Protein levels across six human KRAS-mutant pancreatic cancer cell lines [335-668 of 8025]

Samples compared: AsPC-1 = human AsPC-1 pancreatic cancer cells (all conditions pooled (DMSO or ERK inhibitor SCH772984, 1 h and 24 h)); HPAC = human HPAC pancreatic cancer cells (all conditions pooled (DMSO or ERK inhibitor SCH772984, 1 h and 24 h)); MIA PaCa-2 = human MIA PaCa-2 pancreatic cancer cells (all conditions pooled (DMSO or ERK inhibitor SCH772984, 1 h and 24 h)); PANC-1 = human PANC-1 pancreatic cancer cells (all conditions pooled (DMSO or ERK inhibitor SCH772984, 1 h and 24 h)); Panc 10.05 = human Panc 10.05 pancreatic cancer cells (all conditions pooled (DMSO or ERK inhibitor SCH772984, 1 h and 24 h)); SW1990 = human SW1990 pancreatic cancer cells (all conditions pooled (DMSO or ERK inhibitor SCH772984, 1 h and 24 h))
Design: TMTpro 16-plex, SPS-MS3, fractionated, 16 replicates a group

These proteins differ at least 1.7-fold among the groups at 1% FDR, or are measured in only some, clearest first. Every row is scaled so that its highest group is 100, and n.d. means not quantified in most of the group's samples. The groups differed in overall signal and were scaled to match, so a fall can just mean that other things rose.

symbol,protein,AsPC-1,HPAC,MIA PaCa-2,PANC-1,Panc 10.05,SW1990
SAPCD2,Suppressor APC domain-containing protein 2,14,n.d.,100,n.d.,n.d.,<1
THNSL1,Threonine synthase-like 1,100,8,59,39,<1,37
THSD4,Thrombospondin type-1 domain-containing protein 4,100,n.d.,3,71,n.d.,<1
FAT4,Protocadherin Fat 4,n.d.,100,40,14,89,<1
UNC93B1,Protein unc-93 homolog B1,76,100,<1,8,19,30
AFAP1L2,Actin filament-associated protein 1-like 2,<1,32,n.d.,100,28,55
SCD,Stearoyl-CoA desaturase,7,100,51,34,58,<1
NAT1,Arylamine N-acetyltransferase 1,55,100,2,n.d.,<1,58
DENND2D,DENN domain-containing protein 2D,n.d.,74,n.d.,2,100,<1
ANXA6,Annexin A6,4,1,53,23,<1,100
XXYLT1,Xyloside xylosyltransferase 1,83,45,56,100,<1,30
SPINT2,Kunitz-type protease inhibitor 2,39,100,<1,52,49,34
OIP5,Protein Mis18-beta,n.d.,10,100,15,n.d.,<1
FMNL3,Formin-like protein 3,6,<1,<1,14,8,100
ZFP64,Zinc finger protein 64,100,<1,18,9,n.d.,44
SORL1,Sortilin-related receptor,100,28,n.d.,4,9,<1
TP63,Tumor protein 63,n.d.,2,100,n.d.,n.d.,<1
JADE3,Protein Jade-3,n.d.,n.d.,100,19,17,<1
PLA2G4A,Cytosolic phospholipase A2,n.d.,100,n.d.,2,n.d.,<1
ANGPTL2,Angiopoietin-related protein 2,<1,100,n.d.,n.d.,n.d.,n.d.
CAP2,Adenylyl cyclase-associated protein 2,49,<1,63,100,27,64
GFPT2,Glutamine--fructose-6-phosphate aminotransferase [isomerizing] 2,n.d.,n.d.,<1,11,n.d.,100
SEC14L1,SEC14-like protein 1,6,<1,33,100,31,28
SAMD4A,Protein Smaug homolog 1,n.d.,38,n.d.,<1,100,84
SNRNP35,U11/U12 small nuclear ribonucleoprotein 35 kDa protein,45,n.d.,<1,n.d.,100,3
LY75,Lymphocyte antigen 75,3,100,3,<1,49,n.d.
AKR1C3,Aldo-keto reductase family 1 member C3,100,29,6,1,<1,12
TIMP3,Metalloproteinase inhibitor 3,<1,88,2,12,2,100
LAMB1,Laminin subunit beta-1,5,86,<1,58,99,100
FAM83B,Protein FAM83B,100,8,n.d.,11,38,<1
ZNF845,Zinc finger protein 845,3,n.d.,6,<1,100,28
RAVER2,Ribonucleoprotein PTB-binding 2,n.d.,23,100,24,10,<1
SULT1A1/SULT1A2,Sulfotransferase 1A1,100,n.d.,<1,n.d.,7,12
SHROOM3,Protein Shroom3,10,51,<1,6,100,17
INPP1,Inositol polyphosphate 1-phosphatase,100,32,<1,7,10,41
UGGT2,UDP-glucose:glycoprotein glucosyltransferase 2,15,100,<1,17,8,17
CEP68,Centrosomal protein of 68 kDa,n.d.,n.d.,<1,n.d.,100,n.d.
ZSCAN26,Zinc finger and SCAN domain-containing protein 26,100,n.d.,1,1,<1,1
JUP,Junction plakoglobin,60,68,<1,18,100,78
SMURF2,E3 ubiquitin-protein ligase SMURF2,10,<1,57,21,87,100
MAOB,Amine oxidase [flavin-containing] B,100,57,n.d.,1,36,<1
SEC61G,Protein transport protein Sec61 subunit gamma,100,n.d.,<1,2,83,73
TNS4,Tensin-4,16,66,n.d.,n.d.,<1,100
MBD1,Methyl-CpG-binding domain protein 1,4,86,100,19,5,<1
GBP2,Guanylate-binding protein 2,21,100,1,n.d.,17,<1
TYW3,tRNA wybutosine-synthesizing protein 3 homolog,21,<1,100,74,n.d.,10
EXOSC3,Exosome complex component RRP40,27,14,20,100,<1,36
GTPBP2,GTP-binding protein 2,6,n.d.,1,<1,100,10
SPNS1,Protein spinster homolog 1,44,<1,100,68,16,30
NOS1AP,Carboxyl-terminal PDZ ligand of neuronal nitric oxide synthase protein,100,32,74,66,<1,55
ALMS1,Centrosome-associated protein ALMS1,23,<1,23,34,n.d.,100
CEACAM5,Cell adhesion molecule CEACAM5,<1,100,n.d.,n.d.,n.d.,3
SULF2,Extracellular sulfatase Sulf-2,64,n.d.,<1,2,2,100
INSR,Insulin receptor,100,16,<1,n.d.,n.d.,n.d.
RBM41,RNA-binding protein 41,8,n.d.,n.d.,n.d.,100,<1
CAV1,Caveolin-1,16,100,<1,23,20,75
UBASH3B,Ubiquitin-associated and SH3 domain-containing protein B,n.d.,n.d.,n.d.,100,3,1
FGD6,"FYVE, RhoGEF and PH domain-containing protein 6",74,1,2,2,100,n.d.
TBC1D22B,TBC1 domain family member 22B,1,7,6,21,100,4
RGS3,Regulator of G-protein signaling 3,100,1,1,1,5,18
HEATR5A,HEAT repeat-containing protein 5A,1,44,51,100,4,50
CLMP,CXADR-like membrane protein,100,n.d.,n.d.,n.d.,n.d.,1
ZZEF1,Zinc finger ZZ-type and EF-hand domain-containing protein 1,26,20,100,51,1,6
RNASET2,Ribonuclease T2,100,6,6,4,8,1
IFRD2,Interferon-related developmental regulator 2,4,6,100,1,1,4
TMT1B,Thiol S-methyltransferase TMT1B,100,1,n.d.,2,39,8
LMO7,LIM domain only protein 7,92,100,1,2,18,49
CRIP1,Cysteine-rich protein 1,7,21,n.d.,26,1,100
HECTD4,Probable E3 ubiquitin-protein ligase HECTD4,25,1,45,100,65,8
TBC1D2,TBC1 domain family member 2A,26,71,1,n.d.,99,100
PLCG1,"1-phosphatidylinositol 4,5-bisphosphate phosphodiesterase gamma-1",13,14,24,35,1,100
PCSK9,Proprotein convertase subtilisin/kexin type 9,1,100,n.d.,n.d.,36,58
C6orf47,Uncharacterized protein C6orf47,55,18,1,100,9,82
MMP14,Matrix metalloproteinase-14,3,9,n.d.,8,1,100
HCLS1,Hematopoietic lineage cell-specific protein,n.d.,n.d.,n.d.,n.d.,1,100
ABCC5,ATP-binding cassette sub-family C member 5,25,66,68,100,1,65
GSTT2B/GSTT2,Glutathione S-transferase theta-2B,19,1,100,5,12,22
MPDU1,Mannose-P-dolichol utilization defect 1 protein,22,43,100,35,1,2
SBF1,Myotubularin-related protein 5,42,100,20,1,4,27
VCAN,Versican core protein,100,47,n.d.,n.d.,1,12
ZBTB8OS,Protein archease,5,50,1,100,4,1
PRMT9,Protein arginine N-methyltransferase 9,19,100,63,25,1,38
DPP4,Dipeptidyl peptidase 4,100,1,n.d.,n.d.,n.d.,12
ANXA9,Annexin A9,n.d.,10,1,n.d.,100,23
ATP9A,Probable phospholipid-transporting ATPase IIA,95,100,4,9,1,24
EPB41L1,Band 4.1-like protein 1,99,100,1,3,13,72
TAF1C,TATA box-binding protein-associated factor RNA polymerase I subunit C,100,5,15,1,7,6
ESCO1,N-acetyltransferase ESCO1,n.d.,n.d.,100,n.d.,33,1
PALLD,Palladin,19,100,1,12,43,90
CLTCL1,Clathrin heavy chain 2,1,27,6,13,17,100
TAB3,TGF-beta-activated kinase 1 and MAP3K7-binding protein 3,1,n.d.,19,n.d.,100,44
ANKRD39,Ankyrin repeat domain-containing protein 39,13,17,100,61,n.d.,1
MIS18BP1,Mis18-binding protein 1,100,20,71,9,1,51
EPHA4,Ephrin type-A receptor 4,2,56,100,n.d.,11,1
ZMIZ2,Zinc finger MIZ domain-containing protein 2,100,1,7,8,5,4
RAD17,Cell cycle checkpoint protein RAD17,72,56,13,100,9,1
LATS1,Serine/threonine-protein kinase LATS1,n.d.,1,48,100,n.d.,41
FGD4,"FYVE, RhoGEF and PH domain-containing protein 4",100,61,n.d.,1,23,11
EXD2,Exonuclease 3'-5' domain-containing protein 2,1,34,35,14,48,100
APAF1,Apoptotic protease-activating factor 1,100,41,7,7,1,16
MT1E,Metallothionein-1E,<1,n.d.,100,23,19,20
DENND5B,DENN domain-containing protein 5B,4,n.d.,100,30,n.d.,1
AGMAT,"Guanidino acid hydrolase, mitochondrial",100,11,n.d.,3,1,n.d.
SQOR,"Sulfide:quinone oxidoreductase, mitochondrial",1,10,13,100,95,1
B3GALT5,"Beta-1,3-galactosyltransferase 5",30,100,n.d.,n.d.,n.d.,1
FAS,Tumor necrosis factor receptor superfamily member 6,12,100,4,1,78,7
HECTD3,E3 ubiquitin-protein ligase HECTD3,10,30,19,11,1,100
GAB1,GRB2-associated-binding protein 1,2,n.d.,100,n.d.,12,1
TTC12,Tetratricopeptide repeat protein 12,5,n.d.,1,100,2,n.d.
MBIP,MAP3K12-binding inhibitory protein 1,1,4,82,24,n.d.,100
COMMD6,COMM domain-containing protein 6,75,1,100,54,69,53
ALKBH6,Probable RNA/DNA demethylase ALKBH6,1,9,31,100,n.d.,12
TMT1A,Thiol S-methyltransferase TMT1A,n.d.,100,n.d.,n.d.,54,1
GUF1,"Translation factor GUF1, mitochondrial",15,100,42,1,12,7
LRP1,Prolow-density lipoprotein receptor-related protein 1,11,n.d.,17,1,n.d.,100
MBD2,Methyl-CpG-binding domain protein 2,61,55,1,5,100,9
FCGRT,IgG receptor FcRn large subunit p51,100,n.d.,1,7,n.d.,10
FAU,Ubiquitin-like FUBI-ribosomal protein eS30 fusion protein,63,4,1,5,100,90
FZD6,Frizzled-6,1,44,1,11,100,15
FAT2,Protocadherin Fat 2,n.d.,n.d.,n.d.,n.d.,100,<1
CCDC117,Coiled-coil domain-containing protein 117,100,1,38,6,6,8
DTWD2,tRNA-uridine aminocarboxypropyltransferase 2,28,n.d.,40,100,n.d.,1
PRAG1,Inactive tyrosine-protein kinase PRAG1,46,100,15,16,1,41
SPTBN2,"Spectrin beta chain, non-erythrocytic 2",25,53,2,1,17,100
ZNF292,Zinc finger protein 292,100,2,n.d.,71,3,1
ARID1B,AT-rich interactive domain-containing protein 1B,26,100,1,70,19,55
ZNF451,E3 SUMO-protein ligase ZNF451,58,1,100,34,49,24
CENPU,Centromere protein U,1,100,22,79,21,21
A1CF,APOBEC1 complementation factor,100,n.d.,n.d.,n.d.,n.d.,1
LIMCH1,LIM and calponin homology domains-containing protein 1,3,3,1,n.d.,69,100
ME3,"NADP-dependent malic enzyme, mitochondrial",97,54,1,71,12,100
PKD2,Polycystin-2,n.d.,1,n.d.,18,n.d.,100
ABLIM1,Actin-binding LIM protein 1,39,14,1,100,85,9
UBA7,Ubiquitin-like modifier-activating enzyme 7,n.d.,2,1,n.d.,4,100
ANGEL2,Protein angel homolog 2,2,24,100,15,1,9
CES2,Cocaine esterase,100,n.d.,1,1,n.d.,7
IRS2,Insulin receptor substrate 2,72,100,1,n.d.,12,26
NCOA7,Nuclear receptor coactivator 7,74,1,45,100,n.d.,52
EEF1AKMT2,EEF1A lysine methyltransferase 2,1,9,9,100,19,20
ZNF654,Zinc finger protein 654,1,31,56,n.d.,n.d.,100
AFAP1,Actin filament-associated protein 1,9,36,1,43,64,100
PRKAR2B,cAMP-dependent protein kinase type II-beta regulatory subunit,51,1,100,n.d.,22,5
ATP13A3,Polyamine-transporting ATPase 13A3,100,1,6,9,15,1
NMES1,Normal mucosa of esophagus-specific gene 1 protein,n.d.,5,1,23,100,7
ARHGAP4,Rho GTPase-activating protein 4,2,3,1,100,2,1
ZC3H3,Zinc finger CCCH domain-containing protein 3,100,n.d.,5,n.d.,1,26
LMTK2,Serine/threonine-protein kinase LMTK2,100,7,1,2,14,6
TRAF3IP1,TRAF3-interacting protein 1,1,11,100,31,n.d.,48
DCUN1D3,DCN1-like protein 3,100,1,9,24,16,28
KANSL2,KAT8 regulatory NSL complex subunit 2,9,64,77,n.d.,100,1
C1orf53,Uncharacterized protein C1orf53,100,1,n.d.,2,n.d.,1
TSPAN14,Tetraspanin-14,25,100,2,1,69,31
RGPD5/RGPD8,RANBP2-like and GRIP domain-containing protein 5/6,n.d.,19,1,100,40,13
DTNB,Dystrobrevin beta,11,12,15,100,1,3
SLC29A1,Equilibrative nucleoside transporter 1,10,1,100,51,27,26
LAMA3,Laminin subunit alpha-3,20,100,n.d.,1,10,87
POLR3G,DNA-directed RNA polymerase III subunit RPC7,n.d.,n.d.,1,100,35,n.d.
RND3,Rho-related GTP-binding protein RhoE,n.d.,100,n.d.,n.d.,1,99
SDCCAG8,Serologically defined colon cancer antigen 8,100,1,52,9,n.d.,29
SLC37A4,Glucose-6-phosphate exchanger SLC37A4,100,n.d.,1,24,31,6
FSBP,Fibrinogen silencer-binding protein,100,n.d.,1,2,50,n.d.
YIF1B,Protein YIF1B,3,100,1,44,n.d.,8
RFLNA,Refilin-A,100,n.d.,n.d.,1,n.d.,10
ELMO2,Engulfment and cell motility protein 2,100,32,63,54,1,61
NCBP2AS2,Protein NCBP2AS2,11,2,71,1,n.d.,100
TMSB10,Thymosin beta-10,1,24,8,6,2,100
RGPD3,RanBP2-like and GRIP domain-containing protein 3,6,1,5,29,n.d.,100
RBM15B,Putative RNA-binding protein 15B,9,43,19,100,16,1
CCPG1,Cell cycle progression protein 1,14,26,1,100,3,22
ITGB5,Integrin beta-5,83,22,1,100,28,15
GATD1,Glutamine amidotransferase-like class 1 domain-containing protein 1,3,4,1,3,2,100
EVPL,Envoplakin,4,100,1,29,79,58
CARNMT1,Carnosine N-methyltransferase,100,16,14,2,24,1
DGKA,Diacylglycerol kinase alpha,100,70,1,4,15,61
SARG,Specifically androgen-regulated gene protein,24,100,1,n.d.,78,85
NAV3,Neuron navigator 3,27,100,n.d.,6,2,1
TAP1,Antigen peptide transporter 1,4,1,4,10,11,100
ZCCHC17,Zinc finger CCHC domain-containing protein 17,50,57,100,1,n.d.,17
RIPK4,Receptor-interacting serine/threonine-protein kinase 4,4,55,8,100,n.d.,1
CAMK1,Calcium/calmodulin-dependent protein kinase type 1,n.d.,1,100,2,n.d.,7
VILL,Villin-like protein,1,100,n.d.,n.d.,7,17
DGKZ,Diacylglycerol kinase zeta,53,3,20,100,1,15
BCKDHB,"2-oxoisovalerate dehydrogenase subunit beta, mitochondrial",13,100,76,19,31,1
TMUB2,Transmembrane and ubiquitin-like domain-containing protein 2,n.d.,13,35,13,100,1
GON7,EKC/KEOPS complex subunit GON7,100,62,75,64,1,8
QNG1,Queuosine 5'-phosphate N-glycosylase/hydrolase,50,68,1,81,100,21
ABRACL,Costars family protein ABRACL,18,100,1,11,15,n.d.
RREB1,Ras-responsive element-binding protein 1,36,56,1,20,100,14
OAS3,2'-5'-oligoadenylate synthase 3,27,9,1,9,100,31
PWWP2B,PWWP domain-containing protein 2B,1,100,2,2,3,n.d.
ARHGAP18,Rho GTPase-activating protein 18,100,63,11,1,21,53
GCAT,"2-amino-3-ketobutyrate coenzyme A ligase, mitochondrial",100,94,14,n.d.,1,n.d.
VSTM2L,V-set and transmembrane domain-containing protein 2-like protein,1,n.d.,100,n.d.,n.d.,6
FEZ2,Fasciculation and elongation protein zeta-2,9,36,100,23,1,4
PECR,Peroxisomal trans-2-enoyl-CoA reductase,100,n.d.,5,20,26,1
ORMDL1,ORM1-like protein 1,5,25,15,1,100,n.d.
AJUBA,LIM domain-containing protein ajuba,53,27,1,30,22,100
TUSC1,Tumor suppressor candidate gene 1 protein,100,6,n.d.,n.d.,n.d.,1
SPPL2B,Signal peptide peptidase-like 2B,100,8,1,4,59,3
FAR2,Fatty acyl-CoA reductase 2,1,100,6,n.d.,n.d.,4
SH2D4A,SH2 domain-containing protein 4A,100,36,1,4,64,40
PEX26,Peroxisome assembly protein 26,29,1,11,n.d.,100,9
SULT2B1,Sulfotransferase 2B1,100,n.d.,n.d.,n.d.,74,1
MSX2,Homeobox protein MSX-2,100,1,n.d.,n.d.,10,n.d.
DCBLD2,"Discoidin, CUB and LCCL domain-containing protein 2",40,50,n.d.,1,100,43
CLEC16A,Protein CLEC16A,58,42,50,100,1,65
OXSM,"3-oxoacyl-[acyl-carrier-protein] synthase, mitochondrial",87,67,100,1,23,43
ANTXR1,Anthrax toxin receptor 1,n.d.,14,14,100,13,1
YPEL5,Protein yippee-like 5,1,9,100,24,27,22
TFEB,Transcription factor EB,100,n.d.,2,4,1,2
INAVA,Innate immunity activator protein,100,26,n.d.,n.d.,2,1
BARD1,BRCA1-associated RING domain protein 1,1,28,100,n.d.,100,21
GLT8D1,Glycosyltransferase 8 domain-containing protein 1,100,11,2,1,2,2
TRAPPC14,Trafficking protein particle complex subunit 14,100,1,n.d.,34,14,n.d.
PTPN18,Tyrosine-protein phosphatase non-receptor type 18,27,n.d.,1,16,n.d.,100
OXR1,Oxidation resistance protein 1,64,100,18,1,89,26
STK11IP,Serine/threonine-protein kinase 11-interacting protein,19,100,84,23,1,11
SUFU,Suppressor of fused homolog,n.d.,100,54,4,n.d.,1
NEK3,Serine/threonine-protein kinase Nek3,n.d.,n.d.,1,100,n.d.,14
HLA-C,"HLA class I histocompatibility antigen, C alpha chain",1,3,4,30,35,100
ALOX5,Polyunsaturated fatty acid 5-lipoxygenase,100,30,n.d.,n.d.,1,14
ABCC4,ATP-binding cassette sub-family C member 4,3,1,46,100,12,49
TBL1X/TBL1Y,F-box-like/WD repeat-containing protein TBL1X,14,2,100,13,1,6
CIBAR1,CBY1-interacting BAR domain-containing protein 1,100,9,1,n.d.,5,2
RRN3,RNA polymerase I-specific transcription initiation factor RRN3,4,1,27,100,87,18
DERL1,Derlin-1,32,100,1,11,20,35
D2HGDH,"D-2-hydroxyglutarate dehydrogenase, mitochondrial",95,100,21,42,62,1
MID1,E3 ubiquitin-protein ligase Midline-1,2,72,1,100,96,91
RNF149,E3 ubiquitin-protein ligase RNF149,69,100,9,8,3,1
ACOX3,Peroxisomal acyl-coenzyme A oxidase 3,39,48,18,100,32,2
PPP3CC,Serine/threonine-protein phosphatase 2B catalytic subunit gamma isoform,100,n.d.,23,2,n.d.,n.d.
EAPP,E2F-associated phosphoprotein,100,5,37,9,2,41
PIK3AP1,Phosphoinositide 3-kinase adapter protein 1,100,n.d.,n.d.,n.d.,n.d.,2
CSPG4,Chondroitin sulfate proteoglycan 4,2,n.d.,n.d.,14,67,100
SEPTIN3,Neuronal-specific septin-3,90,20,2,15,100,3
CYP4F11,Cytochrome P450 4F11,n.d.,100,2,n.d.,44,2
KANSL1,KAT8 regulatory NSL complex subunit 1,2,13,32,n.d.,100,19
FAM53C,Protein FAM53C,n.d.,n.d.,3,100,n.d.,2
CHCHD4,Mitochondrial intermembrane space import and assembly protein 40,23,17,100,7,2,57
BSPRY,B box and SPRY domain-containing protein,n.d.,2,n.d.,n.d.,85,100
NFKBIE,NF-kappa-B inhibitor epsilon,19,100,2,61,57,33
TCEAL3/TCEAL5/TCEAL6,Transcription elongation factor A protein-like 3,2,6,25,24,n.d.,100
WWP2,NEDD4-like E3 ubiquitin-protein ligase WWP2,2,8,56,3,100,22
B3GNT7,"UDP-GlcNAc:betaGal beta-1,3-N-acetylglucosaminyltransferase 7",n.d.,2,n.d.,100,n.d.,n.d.
MAST3,Microtubule-associated serine/threonine-protein kinase 3,100,n.d.,n.d.,n.d.,n.d.,1
FNIP1,Folliculin-interacting protein 1,42,2,68,100,4,19
NOTCH2,Neurogenic locus notch homolog protein 2,2,15,40,96,100,83
TTC39B,Tetratricopeptide repeat protein 39B,n.d.,2,31,n.d.,n.d.,100
OASL,2'-5'-oligoadenylate synthase-like protein,19,27,2,3,100,47
EZH1,Histone-lysine N-methyltransferase EZH1,n.d.,2,2,7,n.d.,100
MAST4,Microtubule-associated serine/threonine-protein kinase 4,3,20,2,n.d.,100,60
NUMBL,Numb-like protein,3,2,100,8,11,20
ARFRP1,ADP-ribosylation factor-related protein 1,34,33,100,50,2,23
ZNF771,Zinc finger protein 771,n.d.,n.d.,34,4,2,100
UGCG,Ceramide glucosyltransferase,12,100,n.d.,24,17,2
C12orf57,Protein C10,2,43,100,42,28,23
NQO1,NAD(P)H dehydrogenase [quinone] 1,100,24,38,2,73,86
CFAP418,Cilia- and flagella-associated protein 418,2,n.d.,n.d.,100,n.d.,19
NBEAL2,Neurobeachin-like protein 2,74,100,17,2,7,41
TSPAN8,Tetraspanin-8,100,46,n.d.,2,n.d.,n.d.
SMARCA4,SWI/SNF-related matrix-associated actin-dependent regulator of chromatin subfamily A member 4,47,99,36,2,75,100
SKIL,Ski-like protein,5,n.d.,29,9,100,2
P3H2,Prolyl 3-hydroxylase 2,2,42,13,100,3,17
TANC2,Protein TANC2,2,16,100,41,7,8
CDK6,Cyclin-dependent kinase 6,3,15,2,19,54,100
CYFIP2,Cytoplasmic FMR1-interacting protein 2,59,100,2,3,n.d.,2
VPS35L,VPS35 endosomal protein-sorting factor-like,n.d.,n.d.,2,100,n.d.,48
FBLIM1,Filamin-binding LIM protein 1,96,100,60,2,34,66
SIAE,Sialate O-acetylesterase,57,30,100,42,10,2
HMGN5,High mobility group nucleosome-binding domain-containing protein 5,100,44,n.d.,8,4,2
SELENOF,Selenoprotein F,46,100,10,32,2,40
VRK3,Serine/threonine-protein kinase VRK3,100,15,26,2,n.d.,27
BRWD1,Bromodomain and WD repeat-containing protein 1,100,2,35,n.d.,n.d.,n.d.
CNST,Consortin,15,n.d.,100,68,2,4
CRYBG2,Beta/gamma crystallin domain-containing protein 2,2,100,n.d.,n.d.,8,34
FPGS,"Folylpolyglutamate synthase, mitochondrial",19,100,70,12,47,2
IPO13,Importin-13,2,35,31,100,15,78
FILIP1L,Filamin A-interacting protein 1-like,29,n.d.,n.d.,2,n.d.,100
FTL,Ferritin light chain,2,n.d.,100,28,15,27
DDX60,Probable ATP-dependent RNA helicase DDX60,19,50,n.d.,2,100,54
NSUN6,tRNA (cytosine(72)-C(5))-methyltransferase NSUN6,36,n.d.,52,8,100,2
ZZZ3,ZZ-type zinc finger-containing protein 3,4,2,100,12,n.d.,38
USP6NL,USP6 N-terminal-like protein,5,100,7,12,8,2
APPL2,DCC-interacting protein 13-beta,100,6,3,6,8,2
BAK1,Bcl-2 homologous antagonist/killer,19,2,100,14,7,8
EREG,Proepiregulin,n.d.,100,49,77,n.d.,2
TRAF4,TNF receptor-associated factor 4,3,100,n.d.,n.d.,n.d.,2
ERVK3-1,Endogenous retrovirus group K3 member 1,2,22,43,75,72,100
NUDT8,Mitochondrial coenzyme A diphosphatase NUDT8,100,6,n.d.,n.d.,2,17
ZDHHC13,Palmitoyltransferase ZDHHC13,47,38,2,52,100,28
GLI2/GLI1,Zinc finger protein GLI2,n.d.,2,n.d.,n.d.,n.d.,100
MARCHF6,E3 ubiquitin-protein ligase MARCHF6,17,100,2,7,52,2
HDDC2,5'-deoxynucleotidase HDDC2,32,10,33,100,27,2
EHD2,EH domain-containing protein 2,12,15,2,34,24,100
SCAI,Protein SCAI,2,49,99,4,100,16
UBAC2,Ubiquitin-associated domain-containing protein 2,15,100,18,2,28,31
PPARG,Peroxisome proliferator-activated receptor gamma,16,100,13,n.d.,n.d.,2
STS,Steryl-sulfatase,4,4,n.d.,2,2,100
CEACAM6,Cell adhesion molecule CEACAM6,5,100,n.d.,n.d.,n.d.,2
DOCK4,Dedicator of cytokinesis protein 4,2,n.d.,39,8,n.d.,100
DHDDS,Dehydrodolichyl diphosphate synthase complex subunit DHDDS,81,2,34,100,n.d.,n.d.
IGFBP1,Insulin-like growth factor-binding protein 1,100,2,19,14,5,8
CD109,CD109 antigen,2,100,55,82,80,82
LMCD1,LIM and cysteine-rich domains protein 1,100,24,n.d.,63,4,2
VSIR,V-type immunoglobulin domain-containing suppressor of T-cell activation,100,67,n.d.,16,2,80
MLYCD,"Malonyl-CoA decarboxylase, mitochondrial",16,6,100,2,16,32
CYBRD1,Plasma membrane ascorbate-dependent reductase CYBRD1,17,2,9,n.d.,n.d.,100
GDAP1,Ganglioside-induced differentiation-associated protein 1,2,52,22,23,7,100
PPP3CB,Serine/threonine-protein phosphatase 2B catalytic subunit beta isoform,44,25,18,100,n.d.,2
UPF3A,Regulator of nonsense transcripts 3A,6,18,2,4,25,100
PTPRG,Receptor-type tyrosine-protein phosphatase gamma,68,n.d.,12,100,n.d.,2
RIGI,Antiviral innate immune response receptor RIG-I,12,48,2,48,100,69
RHBDD2,Rhomboid domain-containing protein 2,50,11,65,100,15,2
ZMYM1,Zinc finger MYM-type protein 1,2,2,100,74,19,41
TNKS,Poly [ADP-ribose] polymerase tankyrase-1,100,2,n.d.,n.d.,6,16
CEP290,Centrosomal protein of 290 kDa,2,17,5,5,4,100
ANKRD26,Ankyrin repeat domain-containing protein 26,100,n.d.,7,n.d.,n.d.,2
MCC,Colorectal mutant cancer protein,100,12,n.d.,2,n.d.,54
CCN2,CCN family member 2,2,3,5,100,6,52
DTX2,Probable E3 ubiquitin-protein ligase DTX2,33,19,2,n.d.,100,42
RXRA,Retinoic acid receptor RXR-alpha,12,100,23,2,n.d.,11
SLC43A3,Equilibrative nucleobase transporter 1,n.d.,2,n.d.,n.d.,12,100
POGLUT1,Protein O-glucosyltransferase 1,14,35,2,100,31,8
CAPN15,Calpain-15,100,2,30,24,14,n.d.
CMPK2,"UMP-CMP kinase 2, mitochondrial",n.d.,2,n.d.,100,69,59
ARAP1,"Arf-GAP with Rho-GAP domain, ANK repeat and PH domain-containing protein 1",77,13,2,7,21,100
TTC33,Tetratricopeptide repeat protein 33,54,100,61,16,2,29
IRS1,Insulin receptor substrate 1,59,100,99,2,14,48
SEMA3C,Semaphorin-3C,100,61,20,51,2,41
POLB,DNA polymerase beta,4,100,7,2,2,6
GABPB1,GA-binding protein subunit beta-1,2,82,5,38,100,18
BLOC1S5,Biogenesis of lysosome-related organelles complex 1 subunit 5,45,2,17,100,90,30
DIS3L2,DIS3-like exonuclease 2,33,16,29,2,100,12
PAGR1,PAXIP1-associated glutamate-rich protein 1,5,n.d.,15,100,32,2